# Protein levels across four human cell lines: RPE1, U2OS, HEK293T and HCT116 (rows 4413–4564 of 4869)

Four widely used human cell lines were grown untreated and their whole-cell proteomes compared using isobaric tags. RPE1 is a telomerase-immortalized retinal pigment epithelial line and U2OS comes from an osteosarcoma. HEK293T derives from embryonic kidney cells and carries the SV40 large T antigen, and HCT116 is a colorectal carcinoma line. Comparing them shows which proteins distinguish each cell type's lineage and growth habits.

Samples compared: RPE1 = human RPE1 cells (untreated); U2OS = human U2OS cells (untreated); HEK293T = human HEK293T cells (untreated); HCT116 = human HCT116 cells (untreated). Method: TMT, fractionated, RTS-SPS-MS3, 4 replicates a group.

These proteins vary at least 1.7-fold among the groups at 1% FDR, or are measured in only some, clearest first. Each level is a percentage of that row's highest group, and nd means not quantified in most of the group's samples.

| gene name | description | RPE1 | U2OS | HEK293T | HCT116 |
| --- | --- | --- | --- | --- | --- |
| RLIG1 | RNA ligase 1 | 70 | 55 | 87 | 100 |
| FBXO21 | F-box only protein 21 | 57 | 64 | 63 | 100 |
| DPF2 | Zinc finger protein ubi-d4 | 57 | 91 | 74 | 100 |
| PHKG2 | Phosphorylase b kinase gamma catalytic chain, liver/testis isoform | 59 | 58 | 100 | 53 |
| NLRX1 | NLR family member X1 | 75 | 53 | 100 | 66 |
| CNST | Consortin | 100 | 68 | 50 | 51 |
| GTF2IRD1 | General transcription factor II-I repeat domain-containing protein 1 | 100 | 54 | 46 | 61 |
| DNAH5 | Dynein axonemal heavy chain 5 | 100 | 52 | 85 | 82 |
| DCUN1D1 | DCN1-like protein 1 | 100 | 92 | 56 | 90 |
| ZNHIT1 | Zinc finger HIT domain-containing protein 1 | 56 | 53 | 100 | 67 |
| RFX5 | DNA-binding protein RFX5 | 66 | 63 | 100 | 56 |
| MRRF | Ribosome-recycling factor, mitochondrial | 53 | 44 | 58 | 100 |
| BID | BH3-interacting domain death agonist | 75 | 56 | 68 | 100 |
| TRIT1 | tRNA dimethylallyltransferase | 73 | 80 | 54 | 100 |
| IDH1 | Isocitrate dehydrogenase [NADP] cytoplasmic | 89 | 100 | 47 | 67 |
| PI4K2B | Phosphatidylinositol 4-kinase type 2-beta | 91 | 54 | 76 | 100 |
| ZBTB11 | Zinc finger and BTB domain-containing protein 11 | 53 | 73 | 86 | 100 |
| IDH3A | Isocitrate dehydrogenase [NAD] subunit alpha, mitochondrial | 57 | 88 | 100 | 97 |
| ZNHIT3 | Zinc finger HIT domain-containing protein 3 | 43 | 65 | 83 | 100 |
| MTNAP1 | Mitochondrial nucleoid-associated protein 1 | 52 | 100 | 81 | 77 |
| PRR3 | Proline-rich protein 3 | 84 | 100 | 94 | 46 |
| PELI2 | E3 ubiquitin-protein ligase pellino homolog 2 | 40 | 76 | 100 | 73 |
| TRAPPC1 | Trafficking protein particle complex subunit 1 | 100 | 55 | 96 | 60 |
| SKA1 | SKA complex subunit 1 | 100 | 63 | 55 | 79 |
| PAN3 | PAN2-PAN3 deadenylation complex subunit PAN3 | 78 | 57 | 98 | 100 |
| RDH10 | Retinol dehydrogenase 10 | 82 | 45 | 100 | 86 |
| COX5A | Cytochrome c oxidase subunit 5A, mitochondrial | 51 | 54 | 91 | 100 |
| IMP4 | U3 small nucleolar ribonucleoprotein protein IMP4 | 56 | 75 | 78 | 100 |
| COPG1 | Coatomer subunit gamma-1 | 100 | 67 | 57 | 80 |
| TYSND1 | Peroxisomal leader peptide-processing protease | 100 | 57 | 93 | 64 |
| PPP3R1 | Calcineurin subunit B type 1 | 93 | 79 | 43 | 100 |
| AURKB | Aurora kinase B | 54 | 57 | 100 | 81 |
| GNG13 | Guanine nucleotide-binding protein G(I)/G(S)/G(O) subunit gamma-13 | 94 | 100 | 51 | 69 |
| PPIL3 | Peptidyl-prolyl cis-trans isomerase-like 3 | 100 | 81 | 50 | 46 |
| SRSF11 | Serine/arginine-rich splicing factor 11 | 63 | 58 | 100 | 89 |
| SURF2 | Surfeit locus protein 2 | 46 | 71 | 88 | 100 |
| MRPL49 | Large ribosomal subunit protein mL49 | 100 | 55 | 40 | 41 |
| JARID2 | Protein Jumonji | 100 | 64 | 78 | 50 |
| NUBP1 | Cytosolic Fe-S cluster assembly factor NUBP1 | 86 | 100 | 55 | 66 |
| COA1 | Cytochrome c oxidase assembly factor 1 homolog | 57 | 89 | 100 | 76 |
| WDR6 | tRNA (34-2'-O)-methyltransferase regulator WDR6 | 59 | 64 | 100 | 55 |
| NIT2 | Omega-amidase NIT2 | 100 | 61 | 53 | 55 |
| SEMA4C | Semaphorin-4C | 64 | 100 | 45 | 65 |
| MAP2K3 | Dual specificity mitogen-activated protein kinase kinase 3 | 74 | 100 | 57 | 99 |
| UBL4A | Ubiquitin-like protein 4A | 48 | 68 | 100 | 64 |
| POLE4 | DNA polymerase epsilon subunit 4 | 100 | 48 | 91 | 53 |
| ALDH9A1 | 4-trimethylaminobutyraldehyde dehydrogenase | 100 | 92 | 82 | 57 |
| CFDP1 | Craniofacial development protein 1 | 55 | 79 | 100 | 62 |
| ABI1 | Abl interactor 1 | 77 | 100 | 51 | 65 |
| PDF | Peptide deformylase, mitochondrial | 95 | 47 | 75 | 100 |
| WDR46 | WD repeat-containing protein 46 | 50 | 77 | 64 | 100 |
| RNF181 | E3 ubiquitin-protein ligase RNF181 | 84 | 58 | 100 | 48 |
| COQ6 | Ubiquinone biosynthesis monooxygenase COQ6, mitochondrial | 51 | 100 | 99 | 72 |
| NOL7 | U3 small nucleolar RNA-associated protein NOL7 | 55 | 80 | 79 | 100 |
| GSE1 | Genetic suppressor element 1 | 55 | 80 | 100 | 89 |
| DTNBP1 | Dysbindin | 75 | 57 | 100 | 80 |
| GMPR2 | GMP reductase 2 | 79 | 51 | 68 | 100 |
| GNB1 | Guanine nucleotide-binding protein G(I)/G(S)/G(T) subunit beta-1 | 100 | 70 | 47 | 74 |
| CEBPG | CCAAT/enhancer-binding protein gamma | 39 | 71 | 86 | 100 |
| FEM1B | Protein fem-1 homolog B | 52 | 86 | 100 | 85 |
| STX7 | Syntaxin-7 | 100 | 80 | 57 | 68 |
| LUC7L | Putative RNA-binding protein Luc7-like 1 | 57 | 75 | 100 | 64 |
| GPN3 | GPN-loop GTPase 3 | 51 | 81 | 72 | 100 |
| IBTK | Inhibitor of Bruton tyrosine kinase | 73 | 57 | 72 | 100 |
| ARFIP2 | Arfaptin-2 | 77 | 47 | 100 | 86 |
| NUDCD2 | NudC domain-containing protein 2 | 100 | 89 | 50 | 56 |
| HJURP | Holliday junction recognition protein | 61 | 87 | 56 | 100 |
| PDCD5 | Programmed cell death protein 5 | 62 | 55 | 100 | 58 |
| DDX17 | Probable ATP-dependent RNA helicase DDX17 | 75 | 75 | 100 | 55 |
| ERCC1 | DNA excision repair protein ERCC-1 | 94 | 100 | 73 | 49 |
| CDV3 | Protein CDV3 homolog | 81 | 100 | 58 | 67 |
| GATD1 | Glutamine amidotransferase-like class 1 domain-containing protein 1 | 100 | 95 | 51 | 45 |
| MICOS13 | MICOS complex subunit MIC13 | 100 | 52 | 85 | 66 |
| CCNB2 | G2/mitotic-specific cyclin-B2 | 53 | 100 | 88 | 84 |
| ZDHHC8 | Palmitoyltransferase ZDHHC8 | 99 | 100 | 51 | 70 |
| HMGCR | 3-hydroxy-3-methylglutaryl-coenzyme A reductase | 49 | 88 | 100 | 88 |
| KCTD17 | BTB/POZ domain-containing protein KCTD17 | 97 | 100 | 99 | 45 |
| ACOT8 | Acyl-coenzyme A thioesterase 8 | 100 | 77 | 84 | 51 |
| SZRD1 | SUZ RNA-binding domain-containing | 100 | 76 | 53 | 59 |
| IFFO1 | Non-homologous end joining factor IFFO1 | 100 | 64 | 66 | 46 |
| ICMT | Protein-S-isoprenylcysteine O-methyltransferase | 100 | 54 | 84 | 96 |
| POLQ | DNA polymerase theta | 59 | 47 | 100 | 58 |
| PCMT1 | Protein-L-isoaspartate(D-aspartate) O-methyltransferase | 87 | 100 | 51 | 48 |
| ZNF330 | Zinc finger protein 330 | 100 | 41 | 65 | 60 |
| ZNF197 | Zinc finger protein 197 | 58 | 42 | 60 | 100 |
| TSC22D4 | TSC22 domain family protein 4 | 78 | 100 | 52 | 49 |
| EIF2B1 | Translation initiation factor eIF2B subunit alpha | 80 | 100 | 90 | 57 |
| TMEM168 | Transmembrane protein 168 | 73 | 100 | 53 | 74 |
| AKR1A1 | Aldo-keto reductase family 1 member A1 | 100 | 87 | 51 | 71 |
| GOLT1B | Vesicle transport protein GOT1B | 96 | 100 | 51 | 56 |
| FANCE | Fanconi anemia group E protein | 53 | 94 | 73 | 100 |
| PYCR3 | Pyrroline-5-carboxylate reductase 3 | 75 | 100 | 80 | 55 |
| SRRM1 | Serine/arginine repetitive matrix protein 1 | 57 | 59 | 82 | 100 |
| TIMM50 | Mitochondrial import inner membrane translocase subunit TIM50 | 54 | 100 | 81 | 68 |
| UBAP1 | Ubiquitin-associated protein 1 | 100 | 92 | 56 | 68 |
| TMEM67 | Meckelin | 65 | 37 | 61 | 100 |
| RNASEH2C | Ribonuclease H2 subunit C | 100 | 80 | 48 | 34 |
| DCDC1 | Doublecortin domain-containing protein 1 | 89 | 100 | 57 | 71 |
| PSMC1 | 26S proteasome regulatory subunit 4 | 81 | 75 | 52 | 100 |
| IMPDH2 | Inosine-5'-monophosphate dehydrogenase 2 | 55 | 100 | 73 | 82 |
| POP4 | Ribonuclease P protein subunit p29 | 55 | 73 | 100 | 94 |
| POSTN | Periostin | 100 | 83 | 67 | 42 |
| MOCS1 | Molybdenum cofactor biosynthesis protein 1 | 62 | 100 | 65 | 52 |
| LYPLA2 | Acyl-protein thioesterase 2 | 100 | 84 | 41 | 50 |
| HDHD2 | Haloacid dehalogenase-like hydrolase domain-containing protein 2 | 94 | 100 | 66 | 52 |
| MRPS28 | Small ribosomal subunit protein bS1m | 54 | 87 | 79 | 100 |
| USP6NL | USP6 N-terminal-like protein | 54 | 77 | 61 | 100 |
| NR2F6 | Nuclear receptor subfamily 2 group F member 6 | 55 | 50 | 74 | 100 |
| COX18 | Cytochrome c oxidase assembly protein COX18, mitochondrial | 91 | 57 | 100 | 77 |
| DVL2 | Segment polarity protein dishevelled homolog DVL-2 | 81 | 55 | 99 | 100 |
| MTIF3 | Translation initiation factor IF-3, mitochondrial | 72 | 56 | 100 | 79 |
| MIF | Macrophage migration inhibitory factor | 47 | 29 | 100 | 44 |
| CENPS | Centromere protein S | 51 | 100 | 64 | 56 |
| TRAPPC2 | Trafficking protein particle complex subunit 2 | 88 | 52 | 100 | 66 |
| YPEL5 | Protein yippee-like 5 | 100 | 91 | 80 | 48 |
| ALG8 | Dolichyl pyrophosphate Glc1Man9GlcNAc2 alpha-1,3-glucosyltransferase | 56 | 84 | 100 | 50 |
| INTS12 | Integrator complex subunit 12 | 57 | 63 | 83 | 100 |
| EXOSC9 | Exosome complex component RRP45 | 57 | 64 | 89 | 100 |
| COQ4 | Ubiquinone biosynthesis protein COQ4 homolog, mitochondrial | 53 | 93 | 100 | 89 |
| XRCC3 | DNA repair protein XRCC3 | 49 | 63 | 100 | 100 |
| STARD10 | START domain-containing protein 10 | 49 | 100 | 65 | 92 |
| PBDC1 | Protein PBDC1 | 100 | 81 | 63 | 51 |
| MAP3K3 | Mitogen-activated protein kinase kinase kinase 3 | 90 | 100 | 81 | 55 |
| CHSY3 | Chondroitin sulfate synthase 3 | 100 | 78 | 66 | 52 |
| NDUFS7 | NADH dehydrogenase [ubiquinone] iron-sulfur protein 7, mitochondrial | 72 | 53 | 100 | 73 |
| B3GNTL1 | Queuosine-tRNA galactosyltransferase | 61 | 59 | 46 | 100 |
| CEP83 | Centrosomal protein of 83 kDa | 77 | 55 | 100 | 81 |
| FCF1 | rRNA-processing protein FCF1 homolog | 40 | 79 | 55 | 100 |
| COA7 | Cytochrome c oxidase assembly factor 7 | 46 | 86 | 90 | 100 |
| IFT46 | Intraflagellar transport protein 46 homolog | 44 | 51 | 100 | 50 |
| ZBTB5 | Zinc finger and BTB domain-containing protein 5 | 47 | 78 | 100 | 66 |
| NDUFC1 | NADH dehydrogenase [ubiquinone] 1 subunit C1, mitochondrial | 83 | 58 | 100 | 95 |
| MPHOSPH9 | M-phase phosphoprotein 9 | 60 | 62 | 100 | 57 |
| NDUFB7 | NADH dehydrogenase [ubiquinone] 1 beta subcomplex subunit 7 | 100 | 54 | 96 | 97 |
| CLTA | Clathrin light chain A | 84 | 100 | 56 | 71 |
| MLLT10 | Protein AF-10 | 53 | 70 | 88 | 100 |
| PRDX1 | Peroxiredoxin-1 | 52 | 92 | 71 | 100 |
| ERGIC2 | Endoplasmic reticulum-Golgi intermediate compartment protein 2 | 100 | 91 | 54 | 71 |
| TP53BP2 | Apoptosis-stimulating of p53 protein 2 | 88 | 69 | 100 | 57 |
| MTFR2 | Mitochondrial fission regulator 2 | 72 | 51 | 100 | 79 |
| CD55 | Complement decay-accelerating factor | 91 | 100 | 42 | 65 |
| MLLT6 | Protein AF-17 | 100 | 77 | 52 | 77 |
| HMBS | Porphobilinogen deaminase | 79 | 55 | 100 | 80 |
| CDKN2AIPNL | CDKN2AIP N-terminal-like protein | 69 | 76 | 43 | 100 |
| NKAPD1 | Uncharacterized protein NKAPD1 | 55 | 100 | 83 | 73 |
| ORC4 | Origin recognition complex subunit 4 | 57 | 73 | 100 | 96 |
| NPM3 | Nucleoplasmin-3 | 43 | 77 | 35 | 100 |
| KLHL42 | Kelch-like protein 42 | 100 | 68 | 53 | 59 |
| WDR59 | GATOR2 complex protein WDR59 | 56 | 100 | 90 | 67 |
| MTFMT | Methionyl-tRNA formyltransferase, mitochondrial | 53 | 66 | 67 | 100 |
| TEX30 | Testis-expressed protein 30 | 65 | 61 | 50 | 100 |
| VARS2 | Valine--tRNA ligase, mitochondrial | 56 | 100 | 67 | 60 |